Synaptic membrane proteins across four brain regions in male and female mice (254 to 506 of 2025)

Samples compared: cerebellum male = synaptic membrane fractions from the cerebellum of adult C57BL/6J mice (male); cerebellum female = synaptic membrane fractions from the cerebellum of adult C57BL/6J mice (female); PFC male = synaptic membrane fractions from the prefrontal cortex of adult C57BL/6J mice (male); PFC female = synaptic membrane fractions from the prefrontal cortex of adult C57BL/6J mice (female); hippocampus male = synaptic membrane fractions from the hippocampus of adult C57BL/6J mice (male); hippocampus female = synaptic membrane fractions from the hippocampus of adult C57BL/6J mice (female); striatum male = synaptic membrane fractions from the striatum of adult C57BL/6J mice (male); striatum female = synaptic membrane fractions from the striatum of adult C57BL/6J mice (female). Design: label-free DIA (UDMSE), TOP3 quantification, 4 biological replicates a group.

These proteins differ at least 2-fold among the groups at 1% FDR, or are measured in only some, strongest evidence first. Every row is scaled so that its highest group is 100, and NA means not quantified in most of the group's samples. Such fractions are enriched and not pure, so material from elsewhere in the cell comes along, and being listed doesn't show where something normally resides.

| gene | accession | cerebellum male | cerebellum female | PFC male | PFC female | hippocampus male | hippocampus female | striatum male | striatum female |
| --- | --- | --- | --- | --- | --- | --- | --- | --- | --- |
| Nrn1 | Q8CFV4 | 23 | 13 | 100 | 87 | 88 | 76 | 88 | 84 |
| Acsbg1 | Q99PU5 | 100 | 94 | 24 | 21 | 27 | 25 | 24 | 19 |
| Helz2 | E9QAM5 | 10 | 12 | 35 | 20 | 72 | 100 | 7 | 7 |
| Nipbl | Q6KCD5 | 100 | 92 | 20 | 18 | 14 | 16 | 52 | 47 |
| Mroh2b | Q7M6Y6 | 11 | 9 | 100 | 88 | 87 | 76 | 64 | 84 |
| Nav1 | Q8CH77 | 16 | 17 | 83 | 100 | 88 | 90 | 79 | 78 |
| Nfix | P70257 | 68 | 100 | 17 | 25 | 27 | 38 | NA | 8 |
| Nrcam | Q810U4 | 66 | 72 | 60 | 75 | 96 | 100 | 23 | 23 |
| Fam81a | Q3UXZ6 | 13 | 12 | 89 | 90 | 100 | 96 | 12 | 14 |
| Zfyve26 | Q5DU37 | 40 | 17 | 22 | 21 | 14 | 14 | 88 | 100 |
| Fdx2 | Q9CPW2 | 30 | 21 | 100 | 88 | 38 | 16 | 12 | 10 |
| Opalin | Q7M750 | 90 | 100 | 9 | 10 | 7 | NA | 9 | 10 |
| Dbnl | Q62418 | 100 | 93 | 57 | 50 | 93 | 73 | 20 | 16 |
| Pdk1 | Q8BFP9 | 10 | NA | 100 | 97 | 36 | 32 | 76 | 72 |
| Naca | P70670 | 25 | 33 | 33 | 34 | 90 | 100 | 11 | 11 |
| Dek | Q7TNV0 | 62 | 100 | 11 | 12 | 7 | NA | 18 | 18 |
| Isoc2a | P85094 | 62 | 51 | 47 | 34 | 24 | 14 | 100 | 87 |
| Dock9 | Q8BIK4 | 92 | 100 | 22 | 17 | 23 | 22 | 17 | 17 |
| Hnrnpf | Q9Z2X1 | 76 | 100 | 45 | 38 | 39 | 42 | 18 | 15 |
| Sorcs2 | Q9EPR5 | 20 | 22 | 55 | 52 | 43 | 39 | 87 | 100 |
| Cd200 | O54901 | 24 | 24 | 70 | 69 | 80 | 89 | 98 | 100 |
| Capn5 | O08688 | 25 | 23 | 74 | 69 | 85 | 100 | 74 | 74 |
| Ptprs | B0V2N1 | 25 | 26 | 78 | 83 | 100 | 99 | 72 | 65 |
| Kcnj10 | Q9JM63 | 60 | 49 | 26 | 38 | 18 | 14 | 93 | 100 |
| Cab39 | Q06138 | 35 | 33 | 49 | 43 | 18 | 16 | 100 | 91 |
| Rps6ka5 | Q8C050 | 84 | 100 | 13 | 15 | 13 | 19 | 33 | 30 |
| Rapgef2 | Q8CHG7 | 20 | 23 | 70 | 65 | 100 | 91 | 54 | 54 |
| Arhgef33 | Q8BW86 | 100 | 98 | 18 | 11 | 8 | 6 | 76 | 73 |
| Kif5c | P28738 | 80 | 100 | 21 | 21 | 30 | 31 | 23 | 20 |
| H1-0 | P10922 | 91 | 100 | 6 | 9 | 21 | 21 | 11 | 9 |
| Acaca | Q5SWU9 | 23 | 26 | 71 | 74 | 100 | 86 | 66 | 65 |
| Erlin1 | Q91X78 | 32 | 29 | 97 | 84 | 85 | 100 | 16 | 14 |
| Dlgap3 | Q6PFD5 | 13 | 24 | 100 | 93 | 81 | 90 | 70 | 73 |
| Tpm4 | Q6IRU2 | 97 | 100 | 17 | 19 | 10 | 12 | NA | 85 |
| Skt | A2AQ25 | 24 | 22 | 84 | 80 | 97 | 100 | 62 | 67 |
| Gpd1 | P13707 | 100 | 99 | 26 | 29 | 31 | 31 | 30 | 27 |
| Cdh10 | P70408 | 12 | 14 | 72 | 72 | 79 | 100 | 24 | 25 |
| Kcnab2 | P62482 | 18 | 15 | 37 | 49 | 30 | 26 | 93 | 100 |
| Sri | Q6P069 | 100 | 72 | 34 | 30 | 12 | 14 | 98 | 64 |
| Ccdc177 | Q3UHB8 | 22 | 24 | 79 | 90 | 100 | 83 | 73 | 61 |
| Septin14 | Q9DA97 | 4 | 10 | 36 | 51 | 42 | 47 | 100 | 96 |
| Cyth3 | O08967 | 27 | 31 | 33 | 28 | 78 | 100 | 15 | 13 |
| Capn2 | O08529 | 100 | 69 | 20 | 19 | 19 | 17 | 40 | 33 |
| Atp5mf | P56135 | 33 | 17 | 42 | 18 | 11 | 3 | 99 | 100 |
| Gatm | Q9D964 | 4 | 3 | 46 | 49 | 100 | 67 | 43 | 53 |
| Cdh13 | Q9WTR5 | 16 | 15 | 58 | 62 | 68 | 56 | 93 | 100 |
| Nav3 | Q80TN7 | 100 | 94 | 28 | 18 | 13 | 68 | 5 | 6 |
| Gpc1 | Q9QZF2 | 16 | 15 | 40 | 42 | 79 | 100 | 40 | 47 |
| Wasf1 | Q8R5H6 | 21 | 29 | 63 | 68 | 91 | 100 | 24 | 27 |
| Aqp4 | P55088 | 100 | 95 | 32 | 20 | 45 | 42 | 14 | 17 |
| Me2 | Q99KE1 | 14 | 14 | 32 | 27 | 19 | NA | 93 | 100 |
| Kiaa1671 | Q8BRV5 | 100 | 97 | 54 | 58 | 47 | 45 | 18 | 19 |
| Calr | P14211 | 100 | 94 | 89 | 90 | 99 | 94 | 26 | 23 |
| Fbxl16 | A2RT62 | 14 | 16 | 66 | 55 | 53 | 75 | 100 | 87 |
| Kif11 | Q6P9P6 | 73 | 100 | 56 | 55 | 49 | 66 | 21 | 21 |
| Snap29 | Q9ERB0 | 78 | 64 | 66 | 84 | 100 | 79 | 23 | 15 |
| Cadm1 | Q8R5M8 | 27 | 25 | 71 | 84 | 82 | 82 | 95 | 100 |
| Cpne4 | Q8BLR2 | 18 | 13 | 91 | 91 | 86 | 80 | 100 | 100 |
| Psma5 | Q9Z2U1 | 100 | 93 | 91 | 82 | 90 | 99 | 16 | 15 |
| Slc1a1 | P51906 | 23 | 20 | 90 | 86 | 96 | 100 | 81 | 80 |
| Asap2 | Q7SIG6 | 89 | 100 | 19 | 18 | 27 | 29 | 21 | 18 |
| Syp | Q62277 | 20 | 16 | 31 | 35 | 16 | 13 | 67 | 100 |
| Specc1 | Q5SXY1 | 100 | 87 | 24 | 25 | 32 | 26 | 17 | 18 |
| Nos1 | Q9Z0J4 | 89 | 100 | 22 | 23 | 19 | 13 | 22 | 18 |
| Lgi3 | Q8K406 | 100 | 100 | 26 | 24 | 16 | 18 | 61 | 63 |
| Shank3 | Q4ACU6 | 23 | 24 | 100 | 90 | 98 | 93 | 83 | 78 |
| Adgrv1 | Q8VHN7 | 100 | 93 | 64 | 46 | 75 | 78 | 17 | 18 |
| Nefh | P19246 | 96 | 100 | 22 | 27 | 67 | 58 | 17 | 16 |
| Gfap | P03995 | 68 | 68 | 27 | 28 | 100 | 95 | 21 | 17 |
| Lars2 | Q8VDC0 | 20 | 18 | 43 | 37 | 46 | 38 | 100 | 96 |
| Ca4 | Q64444 | 100 | 54 | 11 | 11 | 12 | 12 | 39 | 33 |
| Nipsnap1 | O55125 | 18 | 16 | 40 | 37 | 20 | 19 | 95 | 100 |
| Alcam | Q61490 | 26 | 18 | 74 | 89 | 72 | 73 | 96 | 100 |
| Cdkl5 | Q3UTQ8 | 19 | 22 | 100 | 84 | 80 | 74 | 64 | 56 |
| Dlgap1 | Q9D415 | 33 | 36 | 69 | 71 | 89 | 100 | 22 | 21 |
| Gprin3 | Q8BWS5 | 18 | 17 | 34 | 37 | 30 | 26 | 73 | 100 |
| Ndufa3 | Q9CQ91 | 32 | 26 | 50 | 63 | 17 | 10 | 99 | 100 |
| P4hb | P09103 | 76 | 89 | 88 | 81 | 100 | 90 | 23 | 19 |
| Eef1d | P57776 | 82 | 100 | 40 | 51 | 44 | 51 | 20 | 21 |
| Homer2 | Q9QWW1 | NA | NA | 78 | 74 | 99 | 100 | 19 | 20 |
| Tra2b | P62996 | 79 | 100 | 27 | 38 | 20 | 22 | 11 | 17 |
| Sh3kbp1 | Q8R550 | 22 | 25 | 100 | 99 | 87 | 92 | 42 | 43 |
| Rps6ka1 | P18653 | 95 | 100 | NA | NA | NA | 19 | 11 | 19 |
| Ctbp2 | P56546 | 89 | 100 | 15 | 13 | 15 | 15 | NA | NA |
| Myo15a | Q9QZZ4 | 100 | 80 | 18 | 13 | NA | NA | 33 | 36 |
| Acot13 | Q9CQR4 | 8 | 8 | 15 | 13 | 17 | 14 | 100 | 85 |
| Des | P31001 | 10 | 20 | 69 | 90 | 60 | 77 | 92 | 100 |
| Xkr4 | Q5GH67 | 21 | 21 | 78 | 92 | 88 | 100 | 66 | 67 |
| Chl1 | P70232 | 86 | 100 | 29 | 34 | 47 | 52 | 20 | 19 |
| Ccnb3 | Q810T2 | 79 | 100 | 17 | 22 | 39 | 29 | 5 | 3 |
| H2bu2 | Q9D2U9 | 97 | 100 | 5 | 7 | 10 | 7 | 17 | 12 |
| Pgm1 | Q9D0F9 | 100 | 62 | 21 | 15 | 30 | 27 | 88 | 98 |
| Nckap5l | Q6GQX2 | 100 | 78 | 39 | 50 | 42 | 76 | 2 | NA |
| Washc2 | Q6PGL7 | 99 | 100 | 33 | 29 | 32 | 32 | 18 | 15 |
| Cdc5l | Q6A068 | 77 | 100 | 28 | 33 | 26 | NA | 9 | NA |
| Prune2 | Q52KR3 | 100 | 67 | 19 | 21 | 20 | 16 | 18 | 20 |
| Cox6b1 | P56391 | 29 | 23 | 36 | 40 | 14 | 7 | 100 | 99 |
| Pak2 | Q8CIN4 | 53 | 49 | 46 | 49 | 100 | 91 | 12 | 29 |
| Fhad1 | A6PWD2 | 17 | 19 | 19 | 14 | 16 | 13 | 100 | 95 |
| Rpl9 | P51410 | 77 | 77 | 53 | 64 | 24 | 16 | 95 | 100 |
| Ppp1ca | P62137 | 24 | 20 | 53 | 41 | 47 | 36 | 100 | 94 |
| Hk2 | O08528 | 12 | 14 | 50 | 19 | 19 | 16 | 100 | 98 |
| Pacsin1 | Q61644 | 97 | 100 | 62 | 80 | 75 | 80 | 26 | 26 |
| Fam171b | Q14CH0 | 21 | 19 | 80 | 94 | 90 | 100 | 66 | 71 |
| Atp1b3 | P97370 | 100 | 64 | 37 | 41 | 16 | 10 | 89 | 95 |
| Lactb | Q9EP89 | 19 | 13 | 68 | 53 | 28 | 20 | 90 | 100 |
| Ptprd | Q64487 | 23 | 26 | 89 | 88 | 100 | 94 | 68 | 69 |
| Src | P05480 | 23 | 18 | 43 | 50 | 53 | 65 | 100 | 99 |
| Cox15 | Q8BJ03 | 10 | 12 | 20 | 25 | 12 | 16 | 100 | 99 |
| Vcan | Q62059 | 97 | 100 | 37 | 54 | 52 | 51 | 18 | 21 |
| Srsf2 | Q62093 | 63 | 100 | 29 | 30 | 17 | 27 | 7 | 12 |
| Adcy2 | Q80TL1 | 9 | 18 | 64 | 77 | 80 | 100 | 70 | 64 |
| Hibadh | Q99L13 | 63 | 56 | 67 | 52 | 22 | 17 | 93 | 100 |
| Comtd1 | Q8BIG7 | 8 | 6 | 25 | 34 | NA | NA | 98 | 100 |
| Eps8 | Q08509 | 79 | 100 | 30 | 29 | 33 | 35 | 24 | 21 |
| Crkl | P47941 | 100 | 86 | 35 | 37 | 40 | 52 | 22 | 18 |
| Hnrnpa0 | Q9CX86 | 88 | 100 | 18 | 18 | 18 | 19 | 64 | 64 |
| Crot | Q9DC50 | 100 | 74 | 95 | 86 | 47 | 50 | 18 | 23 |
| Tsfm | Q9CZR8 | 56 | 68 | 100 | 97 | 28 | 13 | 83 | 79 |
| Nwd2 | Q6P5U7 | 15 | 16 | 76 | 52 | 86 | 100 | 33 | 25 |
| Ppp1r1b | Q60829 | 100 | 81 | 35 | 44 | 26 | 22 | 15 | 15 |
| Reep1 | Q8BGH4 | 19 | 16 | 41 | 32 | 48 | 40 | 100 | 97 |
| Slc8a2 | Q8K596 | 36 | 37 | 46 | 53 | 85 | 100 | 23 | 27 |
| Sez6l2 | Q4V9Z5 | 100 | 98 | 69 | 89 | 96 | 95 | 19 | 23 |
| Pik3r1 | P26450 | 58 | 41 | 90 | 100 | 20 | 16 | 69 | 60 |
| Cotl1 | Q9CQI6 | 100 | 68 | 15 | 17 | 23 | 19 | 33 | 25 |
| Eif5 | P59325 | 82 | 100 | 30 | 27 | 33 | 35 | 23 | 21 |
| Prkcb | P68404 | 36 | 26 | 40 | 38 | 50 | 45 | 100 | 97 |
| Ndufa6 | Q9CQZ5 | 13 | 9 | 19 | 21 | 11 | 10 | 100 | 84 |
| Elmod1 | Q3V1U8 | 21 | 18 | 38 | 34 | 19 | 27 | 88 | 100 |
| Gstp1 | P19157 | 33 | 26 | 26 | 18 | 16 | 12 | 100 | 95 |
| Ephb3 | P54754 | 16 | 18 | 68 | 63 | 83 | 100 | 25 | 24 |
| Shank2 | Q80Z38 | 50 | 53 | 100 | 93 | 91 | 98 | 26 | 23 |
| Txndc5 | Q91W90 | 93 | 91 | 93 | 92 | 100 | 87 | 24 | 21 |
| Srsf1 | Q6PDM2 | 50 | 100 | NA | 10 | NA | 13 | 12 | 12 |
| Park7 | Q99LX0 | 100 | 89 | 46 | 39 | 48 | 60 | 27 | 21 |
| C1qa | P98086 | 18 | 24 | 46 | 49 | 92 | 100 | 41 | 45 |
| Ephb2 | P54763 | 100 | 96 | 40 | 40 | 58 | 74 | 21 | 19 |
| Polr2a | P08775 | 21 | 14 | 60 | 51 | 20 | 15 | 100 | 77 |
| Fech | P22315 | 17 | 26 | 51 | 47 | 39 | 34 | 100 | 95 |
| Nlgn1 | Q99K10 | 13 | 14 | 79 | 64 | 94 | 100 | 72 | 71 |
| Tuba8 | Q9JJZ2 | 100 | 88 | 40 | 64 | 22 | 18 | 27 | 27 |
| C1qbp | O35658 | 92 | 93 | 88 | 100 | 78 | 72 | 23 | 23 |
| Dgkz | Q80UP3 | 90 | 100 | 20 | 21 | 22 | 22 | 30 | 25 |
| Klc1 | O88447 | 100 | 97 | 26 | 35 | 19 | 16 | 38 | 27 |
| Nol3 | Q9D1X0 | 40 | 43 | 90 | 100 | 64 | 67 | 23 | 25 |
| Gria2 | P23819 | 30 | 32 | 100 | 84 | 90 | 90 | 89 | 94 |
| Lrrc4b | P0C192 | 25 | 25 | 64 | 61 | 96 | 100 | 86 | 84 |
| Matk | P41242 | 12 | NA | 68 | 62 | 75 | 100 | 80 | 96 |
| Dgkg | Q91WG7 | 100 | 94 | 18 | 14 | 39 | 39 | 37 | 45 |
| Fnbp1 | Q80TY0 | 88 | 100 | 24 | 24 | 32 | 30 | 30 | 27 |
| Acin1 | Q9JIX8 | 67 | 100 | 18 | 28 | 25 | 20 | 11 | 11 |
| Nrp1 | P97333 | NA | NA | 18 | 21 | 77 | 100 | 21 | 25 |
| Slc44a1 | Q6X893 | 80 | 100 | 35 | 71 | 81 | 95 | 15 | 17 |
| Scamp5 | Q9JKD3 | 15 | 17 | 43 | 25 | 52 | 57 | 100 | 79 |
| Nsmf | Q99NF2 | 20 | 17 | 51 | 45 | 87 | 100 | 37 | 35 |
| Rps6ka3 | P18654 | 91 | 86 | 36 | 40 | 100 | 72 | 19 | 11 |
| Osbpl8 | B9EJ86 | 30 | 30 | 46 | 49 | 51 | 44 | 100 | 99 |
| Scp2 | P32020 | 43 | 38 | 24 | 29 | 17 | 13 | 100 | 98 |
| Atp4a | Q64436 | 19 | 13 | 17 | 33 | 19 | 8 | 100 | 91 |
| Spock2 | Q9ER58 | 100 | 94 | 62 | 63 | 58 | 40 | 22 | 22 |
| Ubr4 | A2AN08 | 14 | 11 | 31 | 56 | 30 | 27 | 100 | 85 |
| Map2 | P20357 | 26 | 32 | 79 | 92 | 97 | 100 | 52 | 69 |
| Dab2ip | Q3UHC7 | 29 | 24 | 67 | 64 | 34 | 28 | 100 | 97 |
| Plcb1 | Q9Z1B3 | 22 | 31 | 42 | 47 | 100 | 99 | 53 | 50 |
| Phactr1 | Q2M3X8 | 30 | 20 | 80 | 78 | 84 | 88 | 100 | 100 |
| Myef2 | Q8C854 | 67 | 98 | 31 | 25 | 13 | 14 | 100 | 95 |
| Apoo | Q9DCZ4 | 22 | 14 | 25 | 30 | 10 | 7 | 88 | 100 |
| Eps15 | P42567 | 100 | 95 | 16 | 16 | NA | NA | 45 | 43 |
| Inf2 | Q0GNC1 | 18 | 23 | 28 | 21 | 20 | 30 | 100 | 95 |
| Ybx1 | P62960 | 81 | 100 | 49 | 58 | 48 | 33 | NA | 17 |
| Hint2 | Q9D0S9 | 31 | 24 | 23 | 17 | 14 | 12 | 100 | 79 |
| Kcnq2 | Q9Z351 | 25 | 18 | 59 | 58 | 78 | 66 | 73 | 100 |
| Pde1b | Q01065 | 22 | 19 | 17 | 19 | 18 | 19 | 100 | 99 |
| Rps12 | P63323 | 75 | 100 | 57 | 50 | 45 | 44 | 25 | 17 |
| Ndufa5 | Q9CPP6 | 33 | 29 | 32 | 28 | 13 | 9 | 100 | 100 |
| Gas7 | Q60780 | 78 | 100 | 65 | 72 | 55 | 59 | 28 | 25 |
| Szt2 | A2A9C3 | 77 | 100 | 26 | 23 | 39 | 41 | 18 | 15 |
| Agap3 | Q8VHH5 | 26 | 25 | 69 | 57 | 90 | 100 | 66 | 64 |
| Rheb | Q921J2 | 23 | 18 | 40 | 33 | 12 | 16 | 100 | 100 |
| Prrt3 | Q6PE13 | 21 | 26 | 95 | 89 | 100 | 91 | 96 | 91 |
| Tpd52l2 | Q9CYZ2 | 100 | NA | 74 | 53 | NA | NA | 14 | 14 |
| mt-Nd2 | P03893 | 10 | 14 | 65 | 33 | 95 | 100 | 74 | 68 |
| Stxbp3 | Q60770 | 52 | 53 | 28 | 25 | 21 | 21 | 100 | 96 |
| Atl2 | Q6PA06 | 100 | 88 | 26 | 28 | 29 | 31 | 31 | 33 |
| Anxa11 | P97384 | 27 | 27 | 45 | 59 | 86 | 100 | 20 | 13 |
| Psma2 | P49722 | 46 | 37 | 24 | 29 | 17 | 17 | 100 | 99 |
| Abca13 | Q5SSE9 | 15 | 13 | 20 | 17 | 14 | 20 | 100 | 91 |
| Txn | P10639 | 93 | 93 | 100 | 85 | 76 | 70 | 31 | 29 |
| Cacna2d2 | Q6PHS9 | 100 | 95 | 18 | 22 | 22 | 25 | 40 | 45 |
| Rev3l | Q61493 | NA | 12 | 29 | 20 | 89 | 100 | 5 | NA |
| Calm1 | P0DP26 | 100 | 99 | 69 | 75 | 87 | 85 | 33 | 24 |
| Coa7 | Q921H9 | 40 | 49 | 91 | 90 | 100 | 100 | 27 | 21 |
| Rab27b | Q99P58 | 19 | 18 | 95 | 71 | 61 | 38 | 87 | 100 |
| Chmp4b | Q9D8B3 | 62 | 60 | 85 | 84 | 96 | 100 | 23 | 24 |
| Gria4 | Q9Z2W8 | 100 | 95 | 21 | 20 | 32 | 32 | 30 | 33 |
| Dagla | Q6WQJ1 | 100 | 87 | 54 | 57 | 79 | 87 | 20 | 24 |
| Prex1 | Q69ZK0 | 91 | 100 | 28 | 38 | 21 | 26 | 47 | 36 |
| Iqgap2 | Q3UQ44 | NA | NA | 30 | 28 | 94 | 100 | 22 | 20 |
| Gaa | P70699 | 34 | 19 | 36 | 50 | NA | NA | 97 | 100 |
| Rasgrf1 | P27671 | 25 | 26 | 74 | 71 | 91 | 100 | 58 | 56 |
| Uchl1 | Q9R0P9 | 59 | 56 | 81 | 75 | 100 | 100 | 27 | 27 |
| Ntrk3 | Q6VNS1 | 22 | 16 | 48 | 51 | 36 | 40 | 95 | 100 |
| Itpr3 | P70227 | 84 | 62 | 81 | 88 | 32 | 18 | 100 | 98 |
| Anxa6 | P14824 | 100 | 92 | 44 | 53 | 46 | 45 | 28 | 27 |
| C2cd2l | Q80X80 | 26 | 25 | 73 | 87 | 99 | 100 | 96 | 99 |
| Mpst | Q99J99 | 54 | 27 | 96 | 100 | 26 | 14 | 95 | 87 |
| Ppp1r16b | Q8VHQ3 | 91 | 100 | 16 | 11 | 16 | 12 | NA | NA |
| Actr3b | Q641P0 | 28 | 33 | 54 | 60 | 69 | 79 | 88 | 100 |
| Aldh9a1 | Q9JLJ2 | 45 | 37 | 31 | 28 | 18 | 17 | 100 | 96 |
| Cacna2d1 | O08532 | 27 | 27 | 94 | 100 | 100 | 99 | 57 | 56 |
| Uchl3 | Q9JKB1 | 100 | 87 | 66 | 73 | 81 | 94 | NA | 12 |
| Sdhc | Q9CZB0 | 19 | 17 | 32 | 21 | 25 | 23 | 88 | 100 |
| Rida | P52760 | 100 | 92 | 12 | 9 | 10 | 6 | 8 | 24 |
| Macroh2a2 | Q8CCK0 | 75 | 100 | 16 | 37 | 21 | 26 | 14 | 11 |
| Amph | Q7TQF7 | 99 | 100 | 65 | 78 | 95 | 94 | 38 | 30 |
| Cpne2 | P59108 | 100 | 98 | 10 | 9 | 19 | 17 | NA | NA |
| Nherf2 | Q9JHL1 | 96 | 100 | 63 | 45 | 95 | 91 | 29 | 19 |
| Q8C3W1 | Q8C3W1 | 69 | 63 | 52 | 44 | 100 | 70 | 16 | 17 |
| Tmem106b | Q80X71 | 80 | 100 | 66 | 49 | 70 | 94 | 16 | 20 |
| Ociad2 | Q9D8W7 | 25 | 23 | 93 | 100 | 86 | 75 | 75 | 85 |
| Pam16 | Q9CQV1 | 13 | 10 | 12 | 10 | 9 | 10 | 100 | 100 |
| Cadps2 | Q8BYR5 | 100 | 77 | 22 | 30 | 21 | 19 | 23 | 22 |
| Nlrx1 | Q3TL44 | 19 | 19 | 100 | 90 | 39 | 59 | 55 | 57 |
| Clpb | Q60649 | 16 | 15 | 79 | 100 | 90 | 59 | 76 | 97 |
| Rpl22 | P67984 | 54 | 51 | 61 | 87 | 23 | 19 | 100 | 98 |
| Fkbp4 | P30416 | 97 | 100 | 21 | 16 | 20 | 37 | 26 | 26 |
| Stub1 | Q9WUD1 | 100 | 98 | 89 | 86 | 86 | 100 | 29 | 29 |
| Nlgn4l | B0F2B4 | 22 | 17 | 69 | 100 | 60 | 42 | 72 | 72 |
| Gmfb | Q9CQI3 | 100 | 75 | 54 | 55 | 74 | 69 | 17 | 17 |
| Plcb3 | P51432 | 90 | 100 | 26 | 30 | 18 | NA | 59 | 57 |
| Ddah1 | Q9CWS0 | 100 | 81 | 56 | 67 | 47 | 45 | 28 | 24 |
| Aldh1l1 | Q8R0Y6 | 100 | 73 | 27 | 26 | 39 | 41 | 30 | 24 |
| Git1 | Q68FF6 | 33 | 35 | 89 | 91 | 100 | 98 | 63 | 59 |
| Lyrm4 | Q8K215 | 8 | 15 | 50 | 42 | NA | NA | 97 | 100 |
| Sv2c | Q69ZS6 | 33 | 35 | NA | NA | 19 | 24 | 100 | 92 |
| Adcy9 | P51830 | 25 | 25 | 65 | 79 | 85 | 100 | 77 | 76 |
| Iqsec2 | Q5DU25 | 26 | 25 | 94 | 91 | 91 | 100 | 41 | 42 |
| Tyro3 | P55144 | 18 | 20 | 79 | 98 | 75 | 100 | 47 | 44 |
| Pds5b | Q4VA53 | 85 | 100 | 15 | 21 | 13 | 18 | 25 | 27 |
| Sdr39u1 | Q5M8N4 | 24 | 25 | 34 | 26 | 15 | 13 | 100 | 98 |
| Gpm6b | P35803 | 31 | 30 | 71 | 77 | 93 | 100 | 78 | 77 |
| Cacnb1 | Q8R3Z5 | 19 | 21 | 52 | 63 | 95 | 100 | 51 | 60 |
| Appl2 | Q8K3G9 | 100 | 80 | 38 | 33 | 34 | 33 | 26 | 23 |
| Krt19 | P19001 | 79 | 65 | 40 | 38 | 87 | 100 | 5 | NA |
| Rasgrp2 | Q9QUG9 | NA | NA | 14 | 14 | NA | NA | 100 | 88 |
| Ndufb10 | Q9DCS9 | 37 | 35 | 44 | 41 | 17 | 16 | 98 | 100 |
| Mprip | P97434 | 78 | 100 | 31 | 45 | 33 | 36 | 15 | 14 |
| Pacsin3 | Q99JB8 | 99 | 100 | 34 | 46 | 41 | 45 | 23 | 23 |
| Synj2 | Q9D2G5 | 54 | 100 | 37 | 31 | 22 | NA | 6 | 22 |
| Plppr3 | Q7TPB0 | 20 | 29 | 54 | 56 | 78 | 87 | 86 | 100 |
| Bphl | Q8R164 | 34 | 32 | 36 | 25 | 16 | 12 | 100 | 86 |
| Atp5mk | Q78IK2 | 59 | 48 | 29 | 33 | 20 | 18 | 92 | 100 |